== Human U-2 OS osteosarcoma cells with CPSF6 knockdown or control shRNA grown at 32, 37 and 39 °C (1 to 299 of 599) ==

CPSF6 is the large subunit of cleavage factor Im, which steers the choice of polyadenylation site; without it, transcripts tend to use upstream sites and end up with shorter 3′ UTRs. U-2 OS cells carrying a circadian luciferase reporter were transduced with a lentivirus expressing either a CPSF6-targeting shRNA or a non-silencing control. Five days later the cells were moved to 32, 37 or 39 °C and grown for four more days before whole-cell lysis. The study uses this design to look for proteins whose response to temperature depends on CPSF6, because the circadian period is normally buffered against temperature (temperature compensation).

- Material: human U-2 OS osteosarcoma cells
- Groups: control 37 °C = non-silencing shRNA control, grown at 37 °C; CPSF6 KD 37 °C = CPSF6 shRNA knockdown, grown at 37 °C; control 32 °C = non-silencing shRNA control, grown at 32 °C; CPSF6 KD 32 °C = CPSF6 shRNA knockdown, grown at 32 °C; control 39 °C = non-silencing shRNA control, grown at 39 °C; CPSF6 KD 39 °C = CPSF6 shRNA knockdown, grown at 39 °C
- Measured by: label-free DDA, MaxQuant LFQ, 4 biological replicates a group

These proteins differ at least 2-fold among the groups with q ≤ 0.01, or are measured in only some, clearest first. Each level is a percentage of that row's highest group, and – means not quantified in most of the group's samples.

gene,protein,control 37 °C,CPSF6 KD 37 °C,control 32 °C,CPSF6 KD 32 °C,control 39 °C,CPSF6 KD 39 °C
CPSF6,Cleavage and polyadenylation specificity factor subunit 6,87,3,100,3,66,2
PFN2,Profilin-2,72,12,100,22,78,9
PXDN,Peroxidasin homolog,100,40,25,7,85,43
C4B/C4A,Complement C4-B,86,73,15,10,91,100
DHFR,Dihydrofolate reductase,37,22,77,100,34,10
ARMT1,Damage-control phosphatase ARMT1,86,10,58,9,100,8
IFIT1,Antiviral innate immune response effector IFIT1,8,4,100,17,6,4
SERPINE1,Plasminogen activator inhibitor 1,19,74,9,21,24,100
EIF4A2,Eukaryotic initiation factor 4A-II,51,68,13,15,81,100
ABAT,"4-aminobutyrate aminotransferase, mitochondrial",66,70,12,16,78,100
GSTM4/GSTM1,Glutathione S-transferase Mu 4,5,4,100,47,4,5
ADAM10,Disintegrin and metalloproteinase domain-containing protein 10,23,100,11,68,18,91
P4HA1,Prolyl 4-hydroxylase subunit alpha-1,35,88,22,44,40,100
S100A2,Protein S100-A2,100,7,68,14,72,–
PPIC,Peptidyl-prolyl cis-trans isomerase C,72,55,31,16,100,75
HAPLN1,Hyaluronan and proteoglycan link protein 1,100,21,45,11,100,21
TYMS,Thymidylate synthase,44,26,92,100,38,16
HADH,"Hydroxyacyl-coenzyme A dehydrogenase, mitochondrial",36,88,21,47,40,100
PSPC1,Paraspeckle component 1,94,17,100,30,77,16
RBM3,RNA-binding protein 3,22,12,100,83,7,–
GOSR2,Golgi SNAP receptor complex member 2,27,90,13,65,32,100
CIRBP,Cold-inducible RNA-binding protein,37,35,100,93,28,19
APOBEC3B,DNA dC->dU-editing enzyme APOBEC-3B,24,23,50,100,21,18
SOD2,"Superoxide dismutase [Mn], mitochondrial",25,100,22,68,25,93
CIT,Citron Rho-interacting kinase,11,9,13,100,9,6
FN1,Fibronectin,100,19,35,18,64,15
ARG2,"Arginase-2, mitochondrial",28,71,82,100,21,83
GGCX,Vitamin K-dependent gamma-carboxylase,100,69,17,16,87,81
ZNF185,Zinc finger protein 185,82,25,100,58,69,14
LAMB1,Laminin subunit beta-1,100,89,23,11,67,84
TGM2,Protein-glutamine gamma-glutamyltransferase 2,69,26,43,23,100,36
RRM2B,Ribonucleoside-diphosphate reductase subunit M2 B,34,82,28,61,40,100
PALLD,Palladin,99,29,59,25,100,35
HMGCS1,"Hydroxymethylglutaryl-CoA synthase, cytoplasmic",28,38,46,100,24,30
SLC12A7,Solute carrier family 12 member 7,100,42,14,12,98,39
CAV1,Caveolin-1,44,24,100,47,32,22
DDX43,Probable ATP-dependent RNA helicase DDX43,25,13,100,75,10,–
HSPA13,Heat shock 70 kDa protein 13,32,95,30,69,32,100
CDK1,Cyclin-dependent kinase 1,58,36,94,100,52,27
GPT2,Alanine aminotransferase 2,19,92,27,100,32,97
KPNA2,Importin subunit alpha-1,39,32,33,100,42,30
LIG1,DNA ligase 1,69,35,100,88,52,25
TPP1,Tripeptidyl-peptidase 1,92,45,38,21,100,54
UGP2,UTP--glucose-1-phosphate uridylyltransferase,100,36,88,33,93,38
DYNC1LI2,Cytoplasmic dynein 1 light intermediate chain 2,51,99,28,48,51,100
CNPY3,Protein canopy homolog 3,54,79,21,38,77,100
ASNS,Asparagine synthetase [glutamine-hydrolyzing],27,78,56,100,26,58
ADD3,Gamma-adducin,94,50,48,27,100,56
ISG15,Ubiquitin-like protein ISG15,32,24,100,45,32,26
LCP1,Plastin-2,–,89,13,90,–,100
NTM,Neurotrimin,100,43,65,26,90,35
FAM114A1,Protein NOXP20,100,38,64,18,91,43
ERMP1,Endoplasmic reticulum metallopeptidase 1,50,74,15,37,66,100
KIF11,Kinesin-like protein KIF11,28,33,22,100,22,27
ATP2B1,Plasma membrane calcium-transporting ATPase 1,100,28,68,29,95,27
SRSF5,Serine/arginine-rich splicing factor 5,51,41,100,82,41,27
GLS,"Glutaminase kidney isoform, mitochondrial",41,81,31,55,47,100
SERPINH1,Serpin H1,83,64,33,34,100,79
ASAH1,Acid ceramidase,93,42,39,23,100,53
PBXIP1,Pre-B-cell leukemia transcription factor-interacting protein 1,76,86,27,28,68,100
HTRA1,Serine protease HTRA1,82,100,21,28,71,96
METAP2,Methionine aminopeptidase 2,35,29,100,73,22,25
ITGA2,Integrin alpha-2,59,100,33,55,57,100
HSPG2,Basement membrane-specific heparan sulfate proteoglycan core protein,100,28,40,9,40,16
LIPA,Lysosomal acid lipase/cholesteryl ester hydrolase,60,37,32,20,100,38
CA2,Carbonic anhydrase 2,28,94,42,85,40,100
SRP14,Signal recognition particle 14 kDa protein,83,29,70,28,100,31
ANXA4,Annexin A4,68,76,40,36,94,100
LNPEP,Leucyl-cystinyl aminopeptidase,42,93,39,64,36,100
GALNT16,Polypeptide N-acetylgalactosaminyltransferase 16,45,85,23,46,45,100
HSDL1,Inactive hydroxysteroid dehydrogenase-like protein 1,100,35,87,28,89,40
DLGAP5,Disks large-associated protein 5,28,23,40,100,21,17
GOLGA4,Golgin subfamily A member 4,52,77,19,38,42,100
MAGEA1,Melanoma-associated antigen 1,44,39,70,100,45,26
CNPY4,Protein canopy homolog 4,71,20,31,–,100,26
CKS1B,Cyclin-dependent kinases regulatory subunit 1,27,19,78,100,33,16
NT5DC2,5'-nucleotidase domain-containing protein 2,51,92,33,50,55,100
SPR,Sepiapterin reductase,64,52,38,33,100,75
NUDT21,Cleavage and polyadenylation specificity factor subunit 5,89,37,100,42,81,35
PURB,Transcriptional regulator protein Pur-beta,29,84,41,72,35,100
EDIL3,EGF-like repeat and discoidin I-like domain-containing protein 3,100,49,49,29,93,45
ERO1A,ERO1-like protein alpha,42,81,36,54,50,100
EPHX1,Epoxide hydrolase 1,91,30,49,33,100,40
ENO2,Gamma-enolase,82,47,65,29,100,51
GPC1,Glypican-1,100,46,42,32,88,51
GPC6,Glypican-6,69,84,35,36,55,100
TOP2A,DNA topoisomerase 2-alpha,42,42,40,100,37,40
KIF2C,Kinesin-like protein KIF2C,37,40,38,100,33,36
CDK6,Cyclin-dependent kinase 6,90,38,68,46,100,37
NT5C,"5'(3')-deoxyribonucleotidase, cytosolic type",71,38,100,59,60,22
ECHDC1,Ethylmalonyl-CoA decarboxylase,78,41,55,33,100,48
GALNS,N-acetylgalactosamine-6-sulfatase,90,52,34,27,100,54
TAX1BP3,Tax1-binding protein 3,79,39,100,65,81,28
STT3B,Dolichyl-diphosphooligosaccharide--protein glycosyltransferase subunit STT3B,98,33,70,28,100,56
DBT,"Lipoamide acyltransferase component of branched-chain alpha-keto acid dehydrogenase complex, mitochondrial",36,81,26,40,41,100
PODXL,Podocalyxin,40,91,30,43,37,100
ABCB1,ATP-dependent translocase ABCB1,17,81,20,39,26,100
HACL1,2-hydroxyacyl-CoA lyase 1,25,57,54,100,30,52
P4HA2,Prolyl 4-hydroxylase subunit alpha-2,79,87,39,46,87,100
ACAT2,"Acetyl-CoA acetyltransferase, cytosolic",90,43,100,57,89,37
MYL9,Myosin regulatory light polypeptide 9,78,36,63,43,100,32
STEAP3,Metalloreductase STEAP3,100,42,55,30,92,41
GARS1,Glycine--tRNA ligase,43,79,66,100,39,71
KIF21A,Kinesin-like protein KIF21A,36,96,27,67,36,100
UBLCP1,Ubiquitin-like domain-containing CTD phosphatase 1,72,49,100,78,66,36
CAVIN1,Caveolae-associated protein 1,71,40,100,55,64,35
TPX2,Targeting protein for Xklp2,39,47,32,100,36,45
PLOD1,"Procollagen-lysine,2-oxoglutarate 5-dioxygenase 1",86,84,40,45,82,100
MKI67,Proliferation marker protein Ki-67,47,43,64,100,38,37
ME2,"NAD-dependent malic enzyme, mitochondrial",52,90,42,67,58,100
DDX39A,ATP-dependent RNA helicase DDX39A,41,64,54,100,34,57
GAA,Lysosomal alpha-glucosidase,94,52,58,33,100,55
CALD1,Caldesmon,91,50,75,39,100,51
OXCT1,"Succinyl-CoA:3-ketoacid coenzyme A transferase 1, mitochondrial",48,96,39,65,54,100
LRP1,Prolow-density lipoprotein receptor-related protein 1,100,57,58,33,77,59
ASF1B,Histone chaperone ASF1B,41,43,74,100,40,30
PTGFRN,Prostaglandin F2 receptor negative regulator,42,95,45,71,38,100
GALNT14,Polypeptide N-acetylgalactosaminyltransferase 14,25,100,–,68,–,90
NUCB1,Nucleobindin-1,95,48,53,33,100,48
VRK1,Serine/threonine-protein kinase VRK1,49,60,84,100,32,34
USP32,Ubiquitin carboxyl-terminal hydrolase 32,38,96,42,97,32,100
SEPTIN2,Septin-2,96,64,65,43,100,70
PTK7,Inactive tyrosine-protein kinase 7,100,76,55,37,82,77
CNPY2,Protein canopy homolog 2,60,50,46,33,100,72
BCAM,Basal cell adhesion molecule,74,41,100,35,65,28
CD109,CD109 antigen,55,41,100,63,36,32
ECM1,Extracellular matrix protein 1,27,48,60,100,–,39
PBK,Lymphokine-activated killer T-cell-originated protein kinase,32,41,49,100,32,33
CAT,Catalase,97,48,75,43,100,47
TMEM65,Transmembrane protein 65,95,56,45,33,100,62
HSPA1A/HSPA1B,Heat shock 70 kDa protein 1A,60,71,41,41,79,100
EOGT,EGF domain-specific O-linked N-acetylglucosamine transferase,46,92,36,66,42,100
PYGL,"Glycogen phosphorylase, liver form",97,49,60,35,100,58
NUDCD3,NudC domain-containing protein 3,85,90,51,38,95,100
PEBP1,Phosphatidylethanolamine-binding protein 1,72,37,71,37,100,42
ITPA,Inosine triphosphate pyrophosphatase,87,52,100,78,85,40
PPA2,"Inorganic pyrophosphatase 2, mitochondrial",43,100,38,88,50,99
FUCA2,Plasma alpha-L-fucosidase,95,35,47,33,100,24
APEH,Acylamino-acid-releasing enzyme,92,62,64,42,100,65
TMBIM6,Bax inhibitor 1,48,92,32,83,50,100
MOXD1,DBH-like monooxygenase protein 1,100,40,34,28,77,40
C11orf54,Ester hydrolase C11orf54,59,96,32,53,91,100
RBBP6,E3 ubiquitin-protein ligase RBBP6,36,80,44,100,32,81
TRNT1,"CCA tRNA nucleotidyltransferase 1, mitochondrial",80,54,61,36,100,57
SFXN1,Sideroflexin-1,48,97,46,76,51,100
DNAJC3,DnaJ homolog subfamily C member 3,55,91,37,82,57,100
COLGALT1,Procollagen galactosyltransferase 1,76,90,44,53,73,100
CSRP1,Cysteine and glycine-rich protein 1,76,46,100,48,80,45
ALDH5A1,"Succinate-semialdehyde dehydrogenase, mitochondrial",40,81,32,52,47,100
NUSAP1,Nucleolar and spindle-associated protein 1,31,27,34,100,32,–
CCDC134,Coiled-coil domain-containing protein 134,44,92,35,68,53,100
CTSZ,Cathepsin Z,100,74,43,31,99,79
RACGAP1,Rac GTPase-activating protein 1,21,30,26,100,23,33
GSDME,Gasdermin-E,89,55,65,39,100,59
SLC1A4,Neutral amino acid transporter A,45,100,46,87,43,98
CNN3,Calponin-3,86,68,45,38,100,73
SLC25A13,"Electrogenic aspartate/glutamate antiporter SLC25A13, mitochondrial",100,44,75,43,96,43
MRC2,C-type mannose receptor 2,100,62,52,38,86,60
FKBP9,Peptidyl-prolyl cis-trans isomerase FKBP9,87,46,100,48,78,37
ERCC6L,DNA excision repair protein ERCC-6-like,47,45,65,100,28,41
UBE2C,Ubiquitin-conjugating enzyme E2 C,56,34,63,100,58,33
AK6,Adenylate kinase isoenzyme 6,29,47,47,100,24,34
PA2G4,Proliferation-associated protein 2G4,60,58,90,100,54,47
ALDH6A1,"Methylmalonate-semialdehyde/malonate-semialdehyde dehydrogenase [acylating], mitochondrial",72,80,38,44,87,100
PPT1,Palmitoyl-protein thioesterase 1,100,59,73,39,92,57
GALNT2,Polypeptide N-acetylgalactosaminyltransferase 2,69,93,44,52,67,100
STT3A,Dolichyl-diphosphooligosaccharide--protein glycosyltransferase subunit STT3A,70,92,45,50,74,100
CRYZ,Quinone oxidoreductase,85,52,60,39,100,66
DIS3,Exosome complex exonuclease RRP44,52,75,69,100,42,69
GRPEL1,"GrpE protein homolog 1, mitochondrial",43,94,57,97,50,100
ANLN,Anillin,50,43,34,100,38,43
BRAT1,Integrator complex assembly factor BRAT1,62,49,88,100,48,38
ALDOC,Fructose-bisphosphate aldolase C,54,100,76,79,48,99
LPCAT1,Lysophosphatidylcholine acyltransferase 1,53,86,28,56,65,100
STAT5B/STAT5A,Signal transducer and activator of transcription 5B,58,99,35,56,48,100
PLAU,Urokinase-type plasminogen activator,55,83,34,38,57,100
CTSD,Cathepsin D,90,63,60,37,100,65
STOM,Stomatin,47,94,34,71,52,100
TIA1,Cytotoxic granule associated RNA binding protein TIA1,95,–,100,30,86,–
GSN,Gelsolin,95,56,61,41,100,58
NME3,Nucleoside diphosphate kinase 3,96,72,50,42,100,88
NIPSNAP3A,Protein NipSnap homolog 3A,84,36,75,32,100,34
FNBP1L,Formin-binding protein 1-like,100,30,52,–,92,32
BPNT2,"Golgi-resident adenosine 3',5'-bisphosphate 3'-phosphatase",54,80,82,100,36,64
UBR5,E3 ubiquitin-protein ligase UBR5,60,53,100,88,40,36
ALDH4A1,"Delta-1-pyrroline-5-carboxylate dehydrogenase, mitochondrial",82,62,46,30,100,73
CDCA8,Borealin,–,27,29,100,26,30
TFRC,Transferrin receptor protein 1,54,80,58,100,47,78
SUN2,SUN domain-containing protein 2,54,100,58,69,29,94
GSTT1,Glutathione S-transferase theta-1,83,42,59,38,100,42
MAN2A1,Alpha-mannosidase 2,53,100,43,84,41,95
CEMIP2,Cell surface hyaluronidase CEMIP2,100,66,53,31,94,70
SDC4,Syndecan-4,57,42,100,67,48,35
GHITM,Growth hormone-inducible transmembrane protein,37,83,70,100,39,77
LAMC2,Laminin subunit gamma-2,73,73,36,28,55,100
ITGAV,Integrin alpha-V,68,90,41,49,58,100
MYEF2,Myelin expression factor 2,45,89,40,53,48,100
NUP210,Nuclear pore membrane glycoprotein 210,100,68,51,41,77,57
AURKB,Aurora kinase B,38,39,40,100,34,34
NSUN5,28S rRNA (cytosine-C(5))-methyltransferase,47,59,83,100,40,53
CLU,Clusterin,45,73,40,67,57,100
MAN2B1,Lysosomal alpha-mannosidase,100,49,71,47,85,41
QSOX2,Sulfhydryl oxidase 2,47,85,50,71,44,100
CAVIN2,Caveolae-associated protein 2,100,33,90,47,94,–
NAGK,N-acetyl-D-glucosamine kinase,91,49,56,44,100,55
GATD3,"Glutamine amidotransferase-like class 1 domain-containing protein 3, mitochondrial",88,76,57,40,100,86
PAM,Peptidyl-glycine alpha-amidating monooxygenase,100,62,37,38,86,78
THY1,Thy-1 membrane glycoprotein,90,69,38,39,100,96
PDCD4,Programmed cell death protein 4,43,100,49,79,47,99
DDAH2,Putative hydrolase DDAH2,88,47,85,50,100,41
CTSA,Lysosomal protective protein,100,52,59,38,96,49
ATL3,Atlastin-3,50,69,71,100,45,63
ACSF2,"Medium-chain acyl-CoA ligase ACSF2, mitochondrial",95,56,50,36,100,59
CNTNAP1,Contactin-associated protein 1,23,16,100,32,–,17
PLA2G15,Lysosomal phospholipase A and acyltransferase,78,37,–,–,100,39
MCAM,Cell surface glycoprotein MUC18,92,41,100,46,99,37
SIL1,Nucleotide exchange factor SIL1,44,100,51,84,39,95
MTHFD1L,"Monofunctional C1-tetrahydrofolate synthase, mitochondrial",52,64,94,100,43,59
TRIO,Triple functional domain protein,58,78,40,53,50,100
PSAP,Prosaposin,91,57,61,41,100,55
H1-1,Histone H1.1,67,48,100,62,59,36
CDH2,Cadherin-2,79,82,44,42,82,100
GALNT7,N-acetylgalactosaminyltransferase 7,86,98,43,46,75,100
TCF25,Ribosome quality control complex subunit TCF25,100,42,85,38,62,34
ENDOD1,Endonuclease domain-containing 1 protein,81,71,36,39,100,85
UBFD1,Ubiquitin domain-containing protein UBFD1,69,37,53,32,100,45
PLBD2,Putative phospholipase B-like 2,97,56,74,46,100,52
ABLIM1,Actin-binding LIM protein 1,100,69,79,42,96,74
RCN1,Reticulocalbin-1,66,92,46,63,77,100
SRP9,Signal recognition particle 9 kDa protein,100,25,66,25,99,–
CTNNB1,Catenin beta-1,100,80,46,46,93,90
SEC11C,Signal peptidase complex catalytic subunit SEC11C,34,58,61,100,34,74
EPDR1,Mammalian ependymin-related protein 1,100,62,39,31,92,65
HEXB,Beta-hexosaminidase subunit beta,93,72,57,43,100,73
TEP1,Telomerase protein component 1,87,92,–,29,76,100
L2HGDH,"L-2-hydroxyglutarate dehydrogenase, mitochondrial",73,86,46,55,80,100
MAGEA10,Melanoma-associated antigen 10,100,49,94,56,100,51
ITGB1,Integrin beta-1,100,80,56,48,88,79
ZNF622,Cytoplasmic 60S subunit biogenesis factor ZNF622,91,71,50,40,100,72
TST,Thiosulfate sulfurtransferase,79,59,54,36,100,50
BCL2L1,Bcl-2-like protein 1,50,97,43,45,54,100
KDM2A,Lysine-specific demethylase 2A,–,31,40,100,–,27
SMTN,Smoothelin,31,33,40,100,28,30
BST2,Bone marrow stromal antigen 2,34,93,37,–,29,100
GNS,N-acetylglucosamine-6-sulfatase,95,57,57,41,100,55
CNDP2,Cytosolic non-specific dipeptidase,83,53,63,47,100,58
PDLIM4,PDZ and LIM domain protein 4,91,62,54,45,100,66
CYFIP2,Cytoplasmic FMR1-interacting protein 2,53,87,39,52,54,100
ANXA5,Annexin A5,76,64,57,47,100,72
OPLAH,5-oxoprolinase,67,75,100,89,31,51
DHX30,ATP-dependent RNA helicase DHX30,58,62,93,100,50,61
GLB1,Beta-galactosidase,100,71,52,42,79,70
SLC38A2,Sodium-coupled neutral amino acid symporter 2,38,86,59,100,29,68
ENPP4,Bis(5'-adenosyl)-triphosphatase ENPP4,56,100,41,51,59,99
NDUFS1,"NADH-ubiquinone oxidoreductase 75 kDa subunit, mitochondrial",100,81,60,47,89,88
PTAR1,Protein prenyltransferase alpha subunit repeat-containing protein 1,93,39,56,40,100,38
GOLT1B,Vesicle transport protein GOT1B,28,58,21,45,47,100
WDHD1,WD repeat and HMG-box DNA-binding protein 1,60,46,81,100,39,35
GGH,Gamma-glutamyl hydrolase,100,70,70,49,92,69
CGGBP1,CGG triplet repeat-binding protein 1,83,45,67,46,100,41
GCFC2,Intron Large complex component GCFC2,51,76,86,100,37,64
GAN,Gigaxonin,46,96,54,99,46,100
ZMYM3,Zinc finger MYM-type protein 3,74,50,100,76,54,35
TUBB3,Tubulin beta-3 chain,92,49,100,72,80,46
SACM1L,Phosphatidylinositol-3-phosphatase SAC1,53,82,46,68,57,100
PARP4,Protein mono-ADP-ribosyltransferase PARP4,95,96,41,65,84,100
CTSC,Dipeptidyl peptidase 1,100,53,73,44,89,42
FKBP10,Peptidyl-prolyl cis-trans isomerase FKBP10,100,55,70,48,95,57
DUT,"Deoxyuridine 5'-triphosphate nucleotidohydrolase, mitochondrial",82,61,100,96,87,49
NAGLU,Alpha-N-acetylglucosaminidase,100,29,77,34,54,–
TACC3,Transforming acidic coiled-coil-containing protein 3,46,51,36,100,46,49
MANF,Mesencephalic astrocyte-derived neurotrophic factor,73,54,43,45,100,64
CALB2,Calretinin,51,71,82,100,47,55
EML4,Echinoderm microtubule-associated protein-like 4,100,69,63,50,91,72
DPP7,Dipeptidyl peptidase 2,100,72,41,31,93,56
TKFC,Triokinase/FMN cyclase,93,57,65,47,100,54
DTX3L,E3 ubiquitin-protein ligase DTX3L,92,49,100,51,68,42
GGT7,Glutathione hydrolase 7,91,79,49,38,100,77
PTGIS,Prostacyclin synthase,100,30,57,27,62,40
COL4A2,Collagen alpha-2(IV) chain,100,47,35,–,79,51
MYOF,Myoferlin,100,43,53,31,87,34
FANCI,Fanconi anemia group I protein,60,66,53,100,37,42
HIBADH,"3-hydroxyisobutyrate dehydrogenase, mitochondrial",82,83,58,49,100,91
ITGA3,Integrin alpha-3,100,57,56,39,71,51
OGA,Protein O-GlcNAcase,50,77,68,100,44,79
SMCHD1,Structural maintenance of chromosomes flexible hinge domain-containing protein 1,63,100,49,78,55,98
TMEM263,Transmembrane protein 263,87,44,60,36,100,53
RAB10,Ras-related protein Rab-10,88,63,76,47,100,69
CNN2,Calponin-2,85,42,53,45,100,48
SNX8,Sorting nexin-8,49,70,61,100,47,62
SLC27A1,Long-chain fatty acid transport protein 1,100,48,33,–,95,56
DST,Dystonin,100,70,54,34,83,82
KIF23,Kinesin-like protein KIF23,21,35,25,100,15,29
PRKAR1A,cAMP-dependent protein kinase type I-alpha regulatory subunit,91,60,63,43,100,70
MAGT1,Dolichyl-diphosphooligosaccharide--protein glycosyltransferase subunit MAGT1,86,33,56,–,100,48
DERL1,Derlin-1,44,89,36,82,40,100
ISOC1,Isochorismatase domain-containing protein 1,78,44,66,48,100,46
ENO3,Beta-enolase,46,–,100,30,29,–
PGM1,Phosphoglucomutase-1,85,62,57,49,100,59

CPSF6 is strongly reduced in the knockdown at every temperature, which confirms the perturbation. The cold-inducible RNA-binding proteins RBM3 and CIRBP are highest at 32 °C, as expected for cold-shock proteins, and the nucleotide-synthesis enzymes DHFR and TYMS also peak at the low temperature. The four replicates per condition are parallel transductions of one pool of U-2 OS cells, which the study treats as technical replicates.